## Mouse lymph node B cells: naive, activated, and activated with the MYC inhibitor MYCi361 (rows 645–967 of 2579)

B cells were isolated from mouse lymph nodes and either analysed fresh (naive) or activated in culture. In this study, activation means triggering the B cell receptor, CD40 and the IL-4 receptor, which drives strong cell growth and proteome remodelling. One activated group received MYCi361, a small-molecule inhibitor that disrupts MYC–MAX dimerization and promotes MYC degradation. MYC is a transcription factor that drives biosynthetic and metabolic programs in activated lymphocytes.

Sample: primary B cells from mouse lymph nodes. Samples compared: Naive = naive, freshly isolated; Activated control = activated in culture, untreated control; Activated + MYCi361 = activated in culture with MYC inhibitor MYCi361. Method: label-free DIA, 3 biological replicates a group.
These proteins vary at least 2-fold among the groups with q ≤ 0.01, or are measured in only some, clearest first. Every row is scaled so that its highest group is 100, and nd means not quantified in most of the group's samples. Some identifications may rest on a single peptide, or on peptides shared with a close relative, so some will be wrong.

gene,name,Naive,Activated control,Activated + MYCi361
Abraxas2,BRISC complex subunit Abraxas 2,100,28,39
Prag1,Inactive tyrosine-protein kinase PRAG1,20,100,88
Oas1a,2'-5'-oligoadenylate synthase 1A,100,23,43
Hivep2,Transcription factor HIVEP2,100,16,35
Idnk,Probable gluconokinase,100,16,22
Eef1g,Elongation factor 1-gamma,25,100,54
Gpcpd1,Glycerophosphocholine phosphodiesterase GPCPD1,24,85,100
Ndufb1,NADH dehydrogenase [ubiquinone] 1 beta subcomplex subunit 1,23,99,100
Trip13,Pachytene checkpoint protein 2 homolog,13,100,34
Galnt1,Polypeptide N-acetylgalactosaminyltransferase 1,100,68,19
Nol6,Nucleolar protein 6,28,100,74
Smad4,Mothers against decapentaplegic homolog 4,100,19,26
Rsl24d1,Probable ribosome biogenesis protein RLP24,24,100,56
Pitpnm1,Membrane-associated phosphatidylinositol transfer protein 1,100,22,31
Rpl9,Large ribosomal subunit protein uL6,28,100,68
Sgk3,Serine/threonine-protein kinase Sgk3,100,19,26
Znf146,Zinc finger protein OZF,100,15,20
Il2rg,Cytokine receptor common subunit gamma,18,100,83
Gbp3,Guanylate-binding protein 3,100,25,36
Eprs1,Bifunctional glutamate/proline--tRNA ligase,34,100,97
Tfeb,Transcription factor EB,100,22,27
Rpl31,Large ribosomal subunit protein eL31,27,100,64
Rflnb,Refilin-B,100,nd,19
Kcnab2,Voltage-gated potassium channel subunit beta-2,100,27,36
Mau2,MAU2 chromatid cohesion factor homolog,100,27,32
Nmd3,60S ribosomal export protein NMD3,29,100,73
Akap13,A-kinase anchor protein 13,100,29,41
Oxa1l,Mitochondrial inner membrane protein OXA1L,22,100,56
Mcm7,DNA replication licensing factor MCM7,20,100,30
Rps19,Small ribosomal subunit protein eS19,30,100,66
Zfp809,Zinc finger protein 809,100,24,23
Znf281,Zinc finger protein 281,15,100,75
Nemp2,Nuclear envelope integral membrane protein 2,100,22,28
Fahd1,"Oxaloacetate tautomerase FAHD1, mitochondrial",25,100,79
Eif1,Eukaryotic translation initiation factor 1,24,100,69
Cd79a,B-cell antigen receptor complex-associated protein alpha chain,100,28,29
Senp7,Sentrin-specific protease 7,100,23,35
Rpf2,Ribosome production factor 2 homolog,25,100,63
Mrto4,mRNA turnover protein 4 homolog,27,100,65
Srebf2,Sterol regulatory element-binding protein 2,12,100,74
Trabd,TraB domain-containing protein,100,23,26
Herpud1,Homocysteine-responsive endoplasmic reticulum-resident ubiquitin-like domain member 1 protein,14,100,74
Rrp1,Ribosomal RNA processing protein 1 homolog A,30,100,57
Aplf,Aprataxin and PNK-like factor,100,18,23
Stk10,Serine/threonine-protein kinase 10,100,28,42
Prim2,DNA primase large subunit,22,100,47
Mybbp1a,Myb-binding protein 1A,29,100,69
Prkci,Protein kinase C iota type,19,100,72
Guf1,"Translation factor Guf1, mitochondrial",100,80,21
Rbis,Ribosomal biogenesis factor,22,100,63
Hmbox1,Homeobox-containing protein 1,13,nd,100
Ccdc127,Coiled-coil domain-containing protein 127,100,23,33
Rasgrp2,RAS guanyl-releasing protein 2,100,25,40
Tpt1,Translationally-controlled tumor protein,27,100,51
Tfdp2,Transcription factor Dp-2,100,nd,15
Rpl35a,Large ribosomal subunit protein eL33,26,100,63
Sesn2,Sestrin-2,12,12,100
Rpl22l1,Ribosomal protein eL22-like 1,23,100,73
Hace1,E3 ubiquitin-protein ligase HACE1,100,17,29
Rbl2,Retinoblastoma-like protein 2,100,19,58
Ppa1,Inorganic pyrophosphatase,30,100,68
Chkb,Choline/ethanolamine kinase,100,25,33
Mtrr,Methionine synthase reductase,24,100,73
Cdc45,Cell division control protein 45 homolog,nd,100,9
Atxn2,Ataxin-2,28,100,71
Mrpl3,Large ribosomal subunit protein uL3m,28,100,63
Mocs1,Molybdenum cofactor biosynthesis protein 1,100,13,21
Tprn,Taperin,24,100,90
Pml,Protein PML,100,29,41
Det1,DET1 homolog,100,nd,9
Bicral,BRD4-interacting chromatin-remodeling complex-associated protein-like,100,24,45
Tm9sf2,Transmembrane 9 superfamily member 2,91,100,19
Lax1,Lymphocyte transmembrane adapter 1,100,8,nd
Riok1,Serine/threonine-protein kinase RIO1,28,100,93
Top2a,DNA topoisomerase 2-alpha,12,100,19
Slc38a10,Solute carrier family 38 member 10,nd,100,10
Rdh14,Retinol dehydrogenase 14,100,26,51
Ganc,Neutral alpha-glucosidase C,100,22,44
Dhx58,ATP-dependent RNA helicase DHX58,100,19,36
Eapp,E2F-associated phosphoprotein,25,100,64
Lsm11,U7 snRNA-associated Sm-like protein LSm11,18,86,100
Slc17a5,Sialin,20,100,78
Stx16,Syntaxin-16,100,24,38
Mrps10,Small ribosomal subunit protein uS10m,29,100,83
E2f3,Transcription factor E2F3,nd,100,7
Ino80,Chromatin-remodeling ATPase INO80,100,29,33
Wdr75,WD repeat-containing protein 75,30,100,74
Fcrl1,Fc receptor-like protein 1,100,nd,27
Slc27a4,Long-chain fatty acid transport protein 4,100,28,58
Slc12a6,Solute carrier family 12 member 6,100,26,44
Hsd17b11,Estradiol 17-beta-dehydrogenase 11,100,30,46
Naa15,"N-alpha-acetyltransferase 15, NatA auxiliary subunit",31,100,71
Itprip,"Inositol 1,4,5-trisphosphate receptor-interacting protein",100,25,33
Nqo2,Ribosyldihydronicotinamide dehydrogenase [quinone],100,21,49
Spen,Msx2-interacting protein,28,93,100
Pfkfb4,"6-phosphofructo-2-kinase/fructose-2,6-bisphosphatase 4",100,28,35
Phf14,PHD finger protein 14,100,9,10
Hdhd2,Haloacid dehalogenase-like hydrolase domain-containing protein 2,100,28,29
Lyst,Lysosomal-trafficking regulator,100,19,23
Wdr12,Ribosome biogenesis protein WDR12,29,100,70
Sp100,Nuclear autoantigen Sp-100,100,27,53
Uhrf2,E3 ubiquitin-protein ligase UHRF2,100,23,37
Ctnna1,Catenin alpha-1,15,100,77
Cd19,B-lymphocyte antigen CD19,100,30,40
Cdc34,Ubiquitin-conjugating enzyme E2 R1,23,100,39
Pcna,Proliferating cell nuclear antigen,25,100,55
Akna,Microtubule organization protein AKNA,100,21,33
Ddx50,ATP-dependent RNA helicase DDX50,31,100,82
Psmf1,Proteasome inhibitor PI31 subunit,28,100,90
Oxsm,"3-oxoacyl-[acyl-carrier-protein] synthase, mitochondrial",100,24,40
Rapgef1,A0A5F8Rap guanine nucleotide exchange factor (GEF) 1,100,29,33
Mtmr6,"Phosphatidylinositol-3,5-bisphosphate 3-phosphatase MTMR6",100,24,42
Stau1,Double-stranded RNA-binding protein Staufen homolog 1,26,100,56
Zdhhc17,Palmitoyltransferase ZDHHC17,18,100,nd
Mrpl57,Large ribosomal subunit protein mL63,27,100,59
Adprm,Manganese-dependent ADP-ribose/CDP-alcohol diphosphatase,67,14,100
Baiap2,BAR/IMD domain-containing adapter protein 2,25,100,63
Nol11,Nucleolar protein 11,26,100,66
Nudt5,ADP-sugar pyrophosphatase,31,100,77
Gtpbp10,GTP-binding protein 10,17,100,39
Crocc,Rootletin,100,31,52
Tmem50b,Transmembrane protein 50B,25,100,93
Pdcd11,Protein RRP5 homolog,28,100,60
Elmo2,Engulfment and cell motility protein 2,100,31,29
Eif3g,Eukaryotic translation initiation factor 3 subunit G,29,100,61
Ero1a,ERO1-like protein alpha,31,73,100
Nkapd1,E9NKAP domain containing 1,20,100,75
Edrf1,Erythroid differentiation-related factor 1,13,100,62
Tmem177,Transmembrane protein 177,100,21,36
Ppat,Amidophosphoribosyltransferase,31,100,82
Mcm5,DNA replication licensing factor MCM5,22,100,30
Dop1b,Protein DOP1B,100,23,33
Hccs,Holocytochrome c-type synthase,32,100,89
Eif4a2,Eukaryotic initiation factor 4A-II,33,100,72
H2bc26,Histone H2B type 3-B,100,nd,29
Cc2d1a,Coiled-coil and C2 domain-containing protein 1A,32,100,84
Gimap4,GTPase IMAP family member 4,100,31,39
Ipo7,Importin-7,32,100,62
Sec61b,Protein transport protein Sec61 subunit beta,32,100,78
Hat1,Histone acetyltransferase type B catalytic subunit,28,100,52
Pa2g4,Proliferation-associated protein 2G4,31,100,72
Wdr76,WD repeat-containing protein 76,100,26,28
Card19,Caspase recruitment domain-containing protein 19,100,14,47
Eif4a1,Eukaryotic initiation factor 4A-I,29,100,83
Rap2c,Ras-related protein Rap-2c,30,100,84
Rnf126,E3 ubiquitin-protein ligase RNF126,28,100,74
Hspa9,"Stress-70 protein, mitochondrial",35,89,100
Abi3,ABI gene family member 3,100,25,46
Ubl7,Ubiquitin-like protein 7,26,100,78
Cyth1,Cytohesin-1,100,27,38
Rel,Proto-oncogene c-Rel,36,99,100
Wdhd1,WD repeat and HMG-box DNA-binding protein 1,17,100,25
Utp3,Something about silencing protein 10,30,100,70
Slc25a35,Solute carrier family 25 member 35,100,nd,12
Q8VCE4,Uncharacterized protein C9orf40 homolog,20,100,82
Heatr1,G3X9HEAT repeat-containing protein 1,31,100,79
Kdm2a,Lysine-specific demethylase 2A,100,27,32
Rps8,Small ribosomal subunit protein eS8,28,100,62
Gpsm1,G-protein-signaling modulator 1,100,26,33
Uqcc5,Ubiquinol-cytochrome c reductase complex assembly factor 5,17,100,87
Niban1,Protein Niban 1,nd,14,100
Adap1,E9ArfGAP with dual PH domains 1,100,23,37
Polr2d,DNA-directed RNA polymerase II subunit RPB4,27,100,77
Eif3h,Eukaryotic translation initiation factor 3 subunit H,33,100,70
Itga4,Integrin alpha-4,100,23,38
Noc2l,Nucleolar complex protein 2 homolog,27,100,64
Ddx49,Probable ATP-dependent RNA helicase DDX49,30,100,70
Nap1l1,Nucleosome assembly protein 1-like 1,33,100,64
Ell3,RNA polymerase II elongation factor ELL3,100,nd,17
Tpmt,Thiopurine S-methyltransferase,100,nd,18
Hexa,Beta-hexosaminidase subunit alpha,100,30,32
Znf32,Zinc finger protein 32,100,25,39
Thumpd2,U6 snRNA (guanine-N(2))-methyltransferase THUMPD2,100,23,25
Colgalt1,Procollagen galactosyltransferase 1,27,100,34
Bet1l,BET1-like protein,23,100,47
Ap1s3,AP-1 complex subunit sigma-3,100,27,50
Haao,"3-hydroxyanthranilate 3,4-dioxygenase",100,27,64
G3bp1,Ras GTPase-activating protein-binding protein 1,31,100,66
Stat5b,Signal transducer and activator of transcription 5B,34,71,100
Mki67,Proliferation marker protein Ki-67,100,71,12
Rhof,Rho-related GTP-binding protein RhoF,100,32,39
Nin,Ninein,100,17,14
Rgs3,Regulator of G-protein signaling 3,100,nd,19
Nbn,Nibrin,32,100,98
Rpl13,Large ribosomal subunit protein eL13,31,100,65
Tbl3,Transducin beta-like protein 3,30,100,73
Ciz1,A2CDKN1A interacting zinc finger protein 1,100,25,57
Rpl14,Large ribosomal subunit protein eL14,31,100,69
Eif3e,Eukaryotic translation initiation factor 3 subunit E,34,100,64
Mlycd,"Malonyl-CoA decarboxylase, mitochondrial",100,28,47
Rab33b,Ras-related protein Rab-33B,100,31,31
Mtpn,Myotrophin,26,76,100
Gnl3l,Guanine nucleotide-binding protein-like 3-like protein,30,100,75
Fn3krp,Ketosamine-3-kinase,100,27,35
Tom1l2,TOM1-like protein 2,100,29,14
Bmp2k,BMP-2-inducible protein kinase,100,34,29
Lsm14b,Protein LSM14 homolog B,21,100,78
Dnajb12,DnaJ homolog subfamily B member 12,23,100,98
Rchy1,RING finger and CHY zinc finger domain-containing protein 1,100,22,24
Taf15,"Q8TAF15 RNA polymerase II, TATA box binding protein (TBP)-associated factor",33,100,97
Ivd,"Isovaleryl-CoA dehydrogenase, mitochondrial",100,33,47
Iqcb1,IQ calmodulin-binding motif-containing protein 1,28,100,96
Ubap2,Ubiquitin-associated protein 2,25,100,40
Ubl4a,Ubiquitin-like protein 4A,35,100,67
Stx12,Syntaxin-12,100,29,46
Tut4,Terminal uridylyltransferase 4,100,33,35
B3gnt8,"UDP-GlcNAc:betaGal beta-1,3-N-acetylglucosaminyltransferase 8",100,nd,16
Abhd17b,Alpha/beta hydrolase domain-containing protein 17B,100,13,50
Ikzf3,Zinc finger protein Aiolos,100,33,37
Phospho2,Pyridoxal phosphate phosphatase PHOSPHO2,100,28,62
Cbx6,Chromobox protein homolog 6,100,56,15
Hirip3,HIRA-interacting protein 3,24,100,45
Aldoc,Fructose-bisphosphate aldolase C,23,74,100
Zfyve26,Zinc finger FYVE domain-containing protein 26,100,24,24
Tespa1,Protein TESPA1,100,32,21
Camk1d,Calcium/calmodulin-dependent protein kinase type 1D,100,20,45
Prrc2c,Protein PRRC2C,35,100,78
Bpnt1,"3'(2'),5'-bisphosphate nucleotidase 1",100,34,38
Lyn,Tyrosine-protein kinase Lyn,100,31,43
Nenf,Neudesin,18,100,63
Trim21,E3 ubiquitin-protein ligase TRIM21,100,32,27
Eif3l,Eukaryotic translation initiation factor 3 subunit L,32,100,63
Stub1,E3 ubiquitin-protein ligase CHIP,31,100,78
Eif2s1,Eukaryotic translation initiation factor 2 subunit 1,32,100,66
Mcm6,DNA replication licensing factor MCM6,25,100,33
Med7,Mediator of RNA polymerase II transcription subunit 7,24,100,64
Klhl14,Kelch-like protein 14,100,24,38
Stk11ip,Serine/threonine-protein kinase 11-interacting protein,100,30,32
Tax1bp1,Tax1-binding protein 1 homolog,31,100,89
Pdf,"Peptide deformylase, mitochondrial",20,100,39
Chchd4,Mitochondrial intermembrane space import and assembly protein 40,30,100,83
Trap1,"Heat shock protein 75 kDa, mitochondrial",31,100,73
Mettl15,12S rRNA N(4)-cytidine methyltransferase METTL15,nd,100,16
Dck,Deoxycytidine kinase,100,42,20
Isyna1,Inositol-3-phosphate synthase 1,29,100,66
Stard10,START domain-containing protein 10,100,nd,18
Abhd12,Lysophosphatidylserine lipase ABHD12,100,23,40
Maf1,Repressor of RNA polymerase III transcription MAF1 homolog,100,25,33
Eif2b2,Translation initiation factor eIF2B subunit beta,30,100,80
Ggact,Gamma-glutamylaminecyclotransferase,100,26,59
Gemin4,Q3Gem-associated protein 4,28,100,58
Ssh2,Protein phosphatase Slingshot homolog 2,100,19,22
Pip4k2b,Phosphatidylinositol 5-phosphate 4-kinase type-2 beta,100,33,47
Sgsh,Q3N-sulfoglucosamine sulfohydrolase,100,nd,23
Poldip2,Polymerase delta-interacting protein 2,31,100,71
H1-1,Histone H1.1,100,29,47
Sdad1,Protein SDA1 homolog,33,100,81
Birc3,Baculoviral IAP repeat-containing protein 3,100,16,11
Dnajc16,DnaJ homolog subfamily C member 16,23,100,63
Ppp1r21,Protein phosphatase 1 regulatory subunit 21,100,26,45
Ino80e,D3Z3INO80 complex subunit E,27,100,96
Ercc6,DNA excision repair protein ERCC-6,16,100,46
Rpl6,Large ribosomal subunit protein eL6,32,100,65
Ddx3x,ATP-dependent RNA helicase DDX3X,34,100,76
Vti1a,Vesicle transport through interaction with t-SNAREs homolog 1A,30,97,100
Cox5b,"Cytochrome c oxidase subunit 5B, mitochondrial",29,85,100
Polr1a,DNA-directed RNA polymerase I subunit RPA1,30,100,69
Cebpz,CCAAT/enhancer-binding protein zeta,28,100,59
Lap3,Cytosol aminopeptidase,31,100,69
Kbtbd11,Kelch repeat and BTB domain-containing protein 11,100,25,47
Rrs1,Ribosome biogenesis regulatory protein homolog,30,100,68
Nit1,Deaminated glutathione amidase,100,29,39
Med26,Mediator of RNA polymerase II transcription subunit 26,22,98,100
Aacs,Acetoacetyl-CoA synthetase,30,100,67
Ncl,Nucleolin,33,100,73
Myh4,Myosin-4,100,35,17
Daxx,Death domain-associated protein 6,100,29,45
P01654,Ig kappa chain V-III region PC 2880/PC 1229,100,27,34
Ccnh,Cyclin-H,21,100,44
Mcm4,DNA replication licensing factor MCM4,24,100,32
Asrgl1,Isoaspartyl peptidase/L-asparaginase,100,22,42
Cobll1,Cordon-bleu protein-like 1,100,30,50
Ddx18,ATP-dependent RNA helicase DDX18,36,100,79
Pcgf6,Polycomb group RING finger protein 6,15,100,81
Ebp,"3-beta-hydroxysteroid-Delta(8),Delta(7)-isomerase",100,27,52
Psmb6,Proteasome subunit beta type-6,27,100,72
Topbp1,DNA topoisomerase 2-binding protein 1,18,100,28
Ythdf1,YTH domain-containing family protein 1,31,100,83
Utp4,U3 small nucleolar RNA-associated protein 4 homolog,32,100,75
Tmed9,Transmembrane emp24 domain-containing protein 9,100,73,26
Sdf4,45 kDa calcium-binding protein,90,100,17
Celf2,CUGBP Elav-like family member 2,100,33,45
Vrk3,Serine/threonine-protein kinase VRK3,100,30,45
Alg3,"Dol-P-Man:Man(5)GlcNAc(2)-PP-Dol alpha-1,3-mannosyltransferase",30,86,100
Rps11,Small ribosomal subunit protein uS17,32,100,57
Wdfy2,WD repeat and FYVE domain-containing protein 2,100,26,40
Tecpr1,Tectonin beta-propeller repeat-containing protein 1,100,15,32
Ube2a,Ubiquitin-conjugating enzyme E2 A,27,100,72
Uckl1,Uridine-cytidine kinase-like 1,100,24,50
Arrb1,Beta-arrestin-1,100,28,48
Dcakd,Dephospho-CoA kinase domain-containing protein,30,100,70
Arhgap45,Rho GTPase-activating protein 45,100,30,49
Asb6,Ankyrin repeat and SOCS box protein 6,25,100,64
Smc2,Structural maintenance of chromosomes protein 2,26,100,34
Mterf3,"Transcription termination factor 3, mitochondrial",27,100,84
Rbbp9,Serine hydrolase RBBP9,100,29,38
Themis2,Protein THEMIS2,100,31,39
Lactb2,Endoribonuclease LACTB2,35,100,100
Tango2,Transport and Golgi organization 2 homolog,100,nd,25
Nop10,H/ACA ribonucleoprotein complex subunit 3,100,39,34
Bphl,Serine hydrolase BPHL,100,31,47
Snx29,Sorting nexin-29,100,21,34
Hsd17b8,(3R)-3-hydroxyacyl-CoA dehydrogenase,100,33,49
Mrpl40,Large ribosomal subunit protein mL40,13,100,86
Tgs1,Trimethylguanosine synthase,30,100,69
Itgb1,Integrin beta-1,26,100,43
Mrps22,Small ribosomal subunit protein mS22,34,100,71
Tspyl1,Testis-specific Y-encoded-like protein 1,18,100,53
Aph1a,Gamma-secretase subunit APH-1A,28,100,93
Fgb,Fibrinogen beta chain,24,100,97
Mrpl12,Large ribosomal subunit protein bL12m,33,100,79
Rpl12,Large ribosomal subunit protein uL11,35,100,68
Nme2,Nucleoside diphosphate kinase B,33,100,67
Dhrsx,Polyprenol dehydrogenase,14,66,100
Pola1,DNA polymerase alpha catalytic subunit,18,100,28
Man1a2,"Mannosyl-oligosaccharide 1,2-alpha-mannosidase IB",26,100,26
D8Ertd738e,Leydig cell tumor 10 kDa protein homolog,100,85,11
Anapc10,Anaphase-promoting complex subunit 10,17,100,72
S100a11,Protein S100-A11,100,23,71
Timm9,Mitochondrial import inner membrane translocase subunit Tim9,26,86,100
Klf16,Krueppel-like factor 16,100,33,26
Plcg1,"1-phosphatidylinositol 4,5-bisphosphate phosphodiesterase gamma-1",100,18,27
Eef2,Elongation factor 2,34,100,63